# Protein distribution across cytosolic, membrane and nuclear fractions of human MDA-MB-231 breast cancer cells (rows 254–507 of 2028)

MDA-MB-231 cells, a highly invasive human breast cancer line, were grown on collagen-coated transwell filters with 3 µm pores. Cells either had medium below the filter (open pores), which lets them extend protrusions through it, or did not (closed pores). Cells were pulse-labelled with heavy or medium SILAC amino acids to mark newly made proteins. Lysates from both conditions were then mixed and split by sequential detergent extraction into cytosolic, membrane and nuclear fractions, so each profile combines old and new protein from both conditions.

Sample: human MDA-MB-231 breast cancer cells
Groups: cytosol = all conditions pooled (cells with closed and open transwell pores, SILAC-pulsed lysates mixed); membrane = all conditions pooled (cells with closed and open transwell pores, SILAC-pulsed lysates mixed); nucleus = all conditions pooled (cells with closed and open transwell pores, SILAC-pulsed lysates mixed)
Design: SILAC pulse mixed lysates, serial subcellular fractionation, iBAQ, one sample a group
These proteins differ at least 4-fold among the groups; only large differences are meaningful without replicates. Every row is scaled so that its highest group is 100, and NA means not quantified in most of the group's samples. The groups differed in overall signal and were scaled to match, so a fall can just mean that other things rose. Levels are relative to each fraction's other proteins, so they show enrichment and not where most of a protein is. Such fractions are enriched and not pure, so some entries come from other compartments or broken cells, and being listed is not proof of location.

gene name,protein name,cytosol,membrane,nucleus
ILF3,Interleukin enhancer-binding factor 3,22,4,100
RHOA,Transforming protein RhoA,100,48,10
TMX1,Thioredoxin-related transmembrane protein 1,7,100,2
UQCRC1,"Cytochrome b-c1 complex subunit 1, mitochondrial",2,100,7
PLIN3,Perilipin-3,100,95,21
PC,"Pyruvate carboxylase, mitochondrial",2,100,<1
SND1,Staphylococcal nuclease domain-containing protein 1,24,100,48
SRSF6,Serine/arginine-rich splicing factor 6,24,69,100
PPA1,Inorganic pyrophosphatase,100,8,<1
PABPN1/BCL2L2,Polyadenylate-binding protein 2,7,9,100
CAPNS1,Calpain small subunit 1,100,7,12
PFKP,"ATP-dependent 6-phosphofructokinase, platelet type",100,6,7
TMPO,"Lamina-associated polypeptide 2, isoform alpha",6,4,100
PAICS,Bifunctional phosphoribosylaminoimidazole carboxylase/phosphoribosylaminoimidazole succinocarboxamide synthetase,100,45,6
PPP2R1A,Serine/threonine-protein phosphatase 2A 65 kDa regulatory subunit A alpha isoform,100,19,40
RPS21,Small ribosomal subunit protein eS21,55,100,10
CLIC4,Chloride intracellular channel protein 4,100,1,5
GOT2,"Aspartate aminotransferase, mitochondrial",6,100,2
SUB1,Activated RNA polymerase II transcriptional coactivator p15,100,8,NA
SNU13,NHP2-like protein 1,6,<1,100
RPL38,Large ribosomal subunit protein eL38,76,1,100
SHMT2,"Serine hydroxymethyltransferase, mitochondrial",5,100,15
SEPTIN2,Septin-2,16,14,100
PSMA4,Proteasome subunit alpha type-4,100,28,14
PGD,"6-phosphogluconate dehydrogenase, decarboxylating",100,3,2
RPL3,Large ribosomal subunit protein uL3,86,19,100
DHX9,ATP-dependent RNA helicase A,8,4,100
XRCC6,X-ray repair cross-complementing protein 6,57,23,100
MBOAT7,Membrane-bound acylglycerophosphatidylinositol O-acyltransferase MBOAT7,4,100,19
GSN,Gelsolin,100,14,3
SEC22B,Vesicle-trafficking protein SEC22b,4,100,24
SNRPE,Small nuclear ribonucleoprotein E,3,15,100
SDHA,"Succinate dehydrogenase [ubiquinone] flavoprotein subunit, mitochondrial",3,100,<1
SRSF10,Serine/arginine-rich splicing factor 10,1,2,100
G6PD,Glucose-6-phosphate 1-dehydrogenase,100,24,2
RPS15A,Small ribosomal subunit protein uS8,100,8,48
DLST,"Dihydrolipoyllysine-residue succinyltransferase component of 2-oxoglutarate dehydrogenase complex, mitochondrial",5,100,15
HMGB2,High mobility group protein B2,100,2,92
CSE1L,Exportin-2,100,23,47
PFDN4,Prefoldin subunit 4,100,17,3
PRDX5,"Peroxiredoxin-5, mitochondrial",100,18,<1
COX20,"Cytochrome c oxidase assembly protein COX20, mitochondrial",NA,100,3
VCL,Vinculin,100,35,24
STIP1,Stress-induced-phosphoprotein 1,100,36,22
UBE2V1,Ubiquitin-conjugating enzyme E2 variant 1,100,24,11
SLC7A5,Large neutral amino acids transporter small subunit 1,7,100,12
SERBP1,SERPINE1 mRNA-binding protein 1,100,22,20
PSME1,Proteasome activator complex subunit 1,100,6,7
RRBP1,Ribosome-binding protein 1,12,100,26
AKR1B1,Aldo-keto reductase family 1 member B1,100,13,NA
FABP5,Fatty acid-binding protein 5,100,31,1
RPL27A,Large ribosomal subunit protein uL15,100,5,89
RPL34,Large ribosomal subunit protein eL34,71,24,100
LRRC59,Leucine-rich repeat-containing protein 59,8,100,65
CORO1C,Coronin-1C,13,12,100
FDPS,Farnesyl pyrophosphate synthase,100,4,NA
BASP1,Brain acid soluble protein 1,100,90,14
CTSD,Cathepsin D,100,93,1
ERP44,Endoplasmic reticulum resident protein 44,18,100,5
CERS2,Ceramide synthase 2,3,100,1
DARS1,"Aspartate--tRNA ligase, cytoplasmic",100,19,13
IMPDH2,Inosine-5'-monophosphate dehydrogenase 2,100,18,10
TARS1,"Threonine--tRNA ligase 1, cytoplasmic",100,1,9
B2M,Beta-2-microglobulin,24,100,31
COX5B,"Cytochrome c oxidase subunit 5B, mitochondrial",NA,100,1
DYNLRB1/DYNLRB2,Dynein light chain roadblock-type 1,27,100,16
PDHA1,"Pyruvate dehydrogenase E1 component subunit alpha, somatic form, mitochondrial",2,100,10
PDF,"Peptide deformylase, mitochondrial",NA,100,<1
CAPZB,F-actin-capping protein subunit beta,100,13,43
CHCHD3,MICOS complex subunit MIC19,5,50,100
CPNE1,Copine-1,100,10,19
CBR1,Carbonyl reductase [NADPH] 1,100,12,2
PSMB4,Proteasome subunit beta type-4,100,8,13
ETFB,Electron transfer flavoprotein subunit beta,3,100,<1
PSMB1,Proteasome subunit beta type-1,100,17,20
PGM1,Phosphoglucomutase-1,100,2,<1
RPL35A,Large ribosomal subunit protein eL33,100,11,49
SRSF9,Serine/arginine-rich splicing factor 9,6,3,100
EHD1,EH domain-containing protein 1,76,18,100
BSG,Basigin,6,100,15
SEPTIN9,Septin-9,8,18,100
TPD52L2,Tumor protein D54,100,30,<1
PLS3,Plastin-3,100,9,7
CDC37,Hsp90 co-chaperone Cdc37,100,60,17
RAB1A,Ras-related protein Rab-1A,53,100,16
HINT2,Adenosine 5'-monophosphoramidase HINT2,2,100,1
HSD17B10,3-hydroxyacyl-CoA dehydrogenase type-2,4,100,8
CAPN2,Calpain-2 catalytic subunit,100,18,17
PRDX4,Peroxiredoxin-4,28,100,1
ACTR3,Actin-related protein 3,100,7,25
HPCAL1/HPCA,Hippocalcin-like protein 1,100,15,<1
RPL21,Large ribosomal subunit protein eL21,100,8,71
GOT1,"Aspartate aminotransferase, cytoplasmic",100,15,NA
UBE2L3,Ubiquitin-conjugating enzyme E2 L3,100,2,NA
ANP32B,Acidic leucine-rich nuclear phosphoprotein 32 family member B,100,2,11
PARP1,Poly [ADP-ribose] polymerase 1,6,3,100
SERPINB1,Leukocyte elastase inhibitor,100,6,<1
EMD,Emerin,4,100,57
EIF4A3,Eukaryotic initiation factor 4A-III,17,7,100
PPIL1,Peptidyl-prolyl cis-trans isomerase-like 1,100,1,25
HNRNPH3,Heterogeneous nuclear ribonucleoprotein H3,11,6,100
ARPC2,Actin-related protein 2/3 complex subunit 2,100,2,9
HSPA4,Heat shock 70 kDa protein 4,100,10,4
HDGF,Hepatoma-derived growth factor,100,33,9
PDCD5,Programmed cell death protein 5,91,100,<1
ESYT1,Extended synaptotagmin-1,14,100,13
EFHD2,EF-hand domain-containing protein D2,100,61,13
CST1,Cystatin-SN,11,100,NA
HIGD1A,"HIG1 domain family member 1A, mitochondrial",2,100,18
NUDT5,ADP-sugar pyrophosphatase,100,18,<1
FBL,rRNA 2'-O-methyltransferase fibrillarin,5,4,100
DEK,Protein DEK,11,NA,100
SCAMP2,Secretory carrier-associated membrane protein 2,6,100,2
TRIM28,Transcription intermediary factor 1-beta,10,65,100
HNRNPA0,Heterogeneous nuclear ribonucleoprotein A0,6,6,100
TMA7,Translation machinery-associated protein 7,68,6,100
VAPB,Vesicle-associated membrane protein-associated protein B/C,<1,100,33
UQCRFS1,"Cytochrome b-c1 complex subunit Rieske, mitochondrial",4,100,<1
PSMB3,Proteasome subunit beta type-3,100,4,11
GSTM3,Glutathione S-transferase Mu 3,100,NA,<1
SUMO1,Small ubiquitin-related modifier 1,25,24,100
FAM136A,Protein FAM136A,5,100,<1
NUDC,Nuclear migration protein nudC,100,23,8
CANX,Calnexin,45,100,5
PTDSS2,Phosphatidylserine synthase 2,NA,100,4
MYOF,Myoferlin,11,100,16
SEC62,Translocation protein SEC62,5,100,15
F3,Tissue factor,9,100,14
TRA2A,Transformer-2 protein homolog alpha,2,NA,100
ACO2,"Aconitate hydratase, mitochondrial",4,100,<1
RPS15,Small ribosomal subunit protein uS19,100,NA,22
RAD23B,UV excision repair protein RAD23 homolog B,100,5,<1
LMAN1,Protein ERGIC-53,4,100,<1
DDX21,Nucleolar RNA helicase 2,4,<1,100
PDHB,"Pyruvate dehydrogenase E1 component subunit beta, mitochondrial",4,100,31
ACAT1,"Acetyl-CoA acetyltransferase, mitochondrial",12,100,49
ACTR2,Actin-related protein 2,100,8,17
C1QBP,"Complement component 1 Q subcomponent-binding protein, mitochondrial",30,100,17
SCRN1,Secernin-1,100,12,<1
NHERF2,Na(+)/H(+) exchange regulatory cofactor NHE-RF2,5,100,22
ALDOC,Fructose-bisphosphate aldolase C,100,9,3
IMMT,MICOS complex subunit MIC60,5,30,100
RAB6A,Ras-related protein Rab-6A,40,100,14
SERPINB9,Serpin B9,100,3,NA
TOP1,DNA topoisomerase 1,5,<1,100
ANP32E,Acidic leucine-rich nuclear phosphoprotein 32 family member E,100,NA,4
RBX1,E3 ubiquitin-protein ligase RBX1,100,32,13
SEPTIN7,Septin-7,24,6,100
STX7,Syntaxin-7,4,100,2
RCC1,Regulator of chromosome condensation,5,<1,100
UCHL3,Ubiquitin carboxyl-terminal hydrolase isozyme L3,100,9,5
MTDH,Protein LYRIC,5,100,25
ST13/ST13P5/ST13P4,Hsc70-interacting protein,100,4,<1
SERPINB6,Serpin B6,100,8,<1
KGD4,Alpha-ketoglutarate dehydrogenase component 4,<1,100,11
PSMA1,Proteasome subunit alpha type-1,100,36,19
NOP56,Nucleolar protein 56,3,<1,100
SEPTIN11,Septin-11,21,19,100
CSTB,Cystatin-B,100,20,NA
AK2,"Adenylate kinase 2, mitochondrial",11,100,4
ERLIN1,Erlin-1,5,100,22
SF3B2,Splicing factor 3B subunit 2,6,15,100
HK1,Hexokinase-1,10,100,5
SLC1A5,Neutral amino acid transporter B(0),13,100,7
SNX3,Sorting nexin-3,23,100,37
ECH1,"Delta(3,5)-Delta(2,4)-dienoyl-CoA isomerase, mitochondrial",10,100,19
DDX17,Probable ATP-dependent RNA helicase DDX17,6,5,100
OTUB1,Ubiquitin thioesterase OTUB1,100,6,36
PRMT1,Protein arginine N-methyltransferase 1,100,12,23
PDCD6IP,Programmed cell death 6-interacting protein,100,13,66
RSL1D1,Ribosomal L1 domain-containing protein 1,3,1,100
HPRT1,Hypoxanthine-guanine phosphoribosyltransferase,100,4,NA
FASN,Fatty acid synthase,100,17,68
ELAVL1,ELAV-like protein 1,13,5,100
PSME2,Proteasome activator complex subunit 2,100,NA,18
DYNLL1,"Dynein light chain 1, cytoplasmic",97,<1,100
SUMF2,Inactive C-alpha-formylglycine-generating enzyme 2,2,100,NA
PYGB,"Glycogen phosphorylase, brain form",100,10,<1
ICAM1,Intercellular adhesion molecule 1,7,100,23
IQGAP1,Ras GTPase-activating-like protein IQGAP1,100,14,35
CIRBP,Cold-inducible RNA-binding protein,1,33,100
NOP58,Nucleolar protein 58,2,<1,100
OLA1,Obg-like ATPase 1,100,3,2
SRI,Sorcin,100,2,4
ANXA4,Annexin A4,100,6,NA
CHTOP,Chromatin target of PRMT1 protein,2,<1,100
XRCC5,X-ray repair cross-complementing protein 5,55,17,100
FUBP1,Far upstream element-binding protein 1,4,5,100
COA3,"Cytochrome c oxidase assembly factor 3 homolog, mitochondrial",1,100,7
DDAH1,"N(G),N(G)-dimethylarginine dimethylaminohydrolase 1",100,24,<1
ECI2,Enoyl-CoA delta isomerase 2,1,100,46
NPEPPS,Puromycin-sensitive aminopeptidase,100,12,<1
RBM14,RNA-binding protein 14,2,3,100
PDLIM1,PDZ and LIM domain protein 1,100,54,11
RAB7A,Ras-related protein Rab-7a,24,100,7
TOMM40,Mitochondrial import receptor subunit TOM40 homolog,4,100,1
ACLY,ATP-citrate synthase,100,16,19
SSB,Lupus La protein,100,28,6
NNT,"NAD(P) transhydrogenase, mitochondrial",1,100,2
SPTBN1,"Spectrin beta chain, non-erythrocytic 1",37,9,100
NHP2,H/ACA ribonucleoprotein complex subunit 2,3,NA,100
PPP2CA,Serine/threonine-protein phosphatase 2A catalytic subunit alpha isoform,100,16,8
OCIAD1,OCIA domain-containing protein 1,NA,100,22
GARS1,Glycine--tRNA ligase,100,37,2
VAT1,Synaptic vesicle membrane protein VAT-1 homolog,50,100,18
AIFM1,"Apoptosis-inducing factor 1, mitochondrial",<1,100,5
RAB10,Ras-related protein Rab-10,36,100,21
ARL8B,ADP-ribosylation factor-like protein 8B,9,100,6
CNPY2,Protein canopy homolog 2,6,100,<1
CNDP2,Cytosolic non-specific dipeptidase,100,10,<1
PPP1CA,Serine/threonine-protein phosphatase PP1-alpha catalytic subunit,100,14,96
IARS2,"Isoleucine--tRNA ligase, mitochondrial",3,100,1
BLVRB,Flavin reductase (NADPH),100,2,2
PSMB6,Proteasome subunit beta type-6,68,100,8
CDV3,Protein CDV3 homolog,100,13,6
CST3,Cystatin-C,7,100,NA
TFAM,"Transcription factor A, mitochondrial",1,<1,100
TARDBP,TAR DNA-binding protein 43,6,17,100
HSPH1,Heat shock protein 105 kDa,100,18,5
CUTA,Protein CutA,100,27,1
COX5A,"Cytochrome c oxidase subunit 5A, mitochondrial",3,100,10
TBCB,Tubulin-folding cofactor B,100,25,7
ARPC1B,Actin-related protein 2/3 complex subunit 1B,100,4,19
FLNC,Filamin-C,100,17,15
RHOG,Rho-related GTP-binding protein RhoG,5,100,15
SNRPC,U1 small nuclear ribonucleoprotein C,19,9,100
NRAS,GTPase NRas,6,100,3
RPL24,Large ribosomal subunit protein eL24,100,20,97
TMEM205,Transmembrane protein 205,3,100,21
CALD1,Caldesmon,22,8,100
SEC61B,Protein transport protein Sec61 subunit beta,21,100,50
SNRPB,Small nuclear ribonucleoprotein-associated proteins B and B',6,3,100
VAPA,Vesicle-associated membrane protein-associated protein A,18,80,100
CS,"Citrate synthase, mitochondrial",13,100,67
PGRMC1,Membrane-associated progesterone receptor component 1,14,100,NA
ARHGDIB,Rho GDP-dissociation inhibitor 2,100,12,NA
RPS24,Small ribosomal subunit protein eS24,100,30,22
HP1BP3,Heterochromatin protein 1-binding protein 3,3,3,100
TUBA1C,Tubulin alpha-1C chain,100,12,64
PSPC1,Paraspeckle component 1,3,3,100
PPIF,"Peptidyl-prolyl cis-trans isomerase F, mitochondrial",2,100,27
ACOT9,"Acyl-coenzyme A thioesterase 9, mitochondrial",2,100,35
TAPBP,Tapasin,2,100,12
DAZAP1,DAZ-associated protein 1,18,10,100
TUBB6,Tubulin beta-6 chain,100,22,33
RBM8A,RNA-binding protein 8A,59,12,100
ENO2,Gamma-enolase,100,14,NA
CD151,CD151 antigen,14,100,7
SAFB,Scaffold attachment factor B1,6,3,100
FEN1,Flap endonuclease 1,48,12,100
APRT,Adenine phosphoribosyltransferase,100,24,6
CHMP4B,Charged multivesicular body protein 4b,68,100,3
RBBP4,Histone-binding protein RBBP4,20,19,100
CNBP,CCHC-type zinc finger nucleic acid binding protein,51,100,22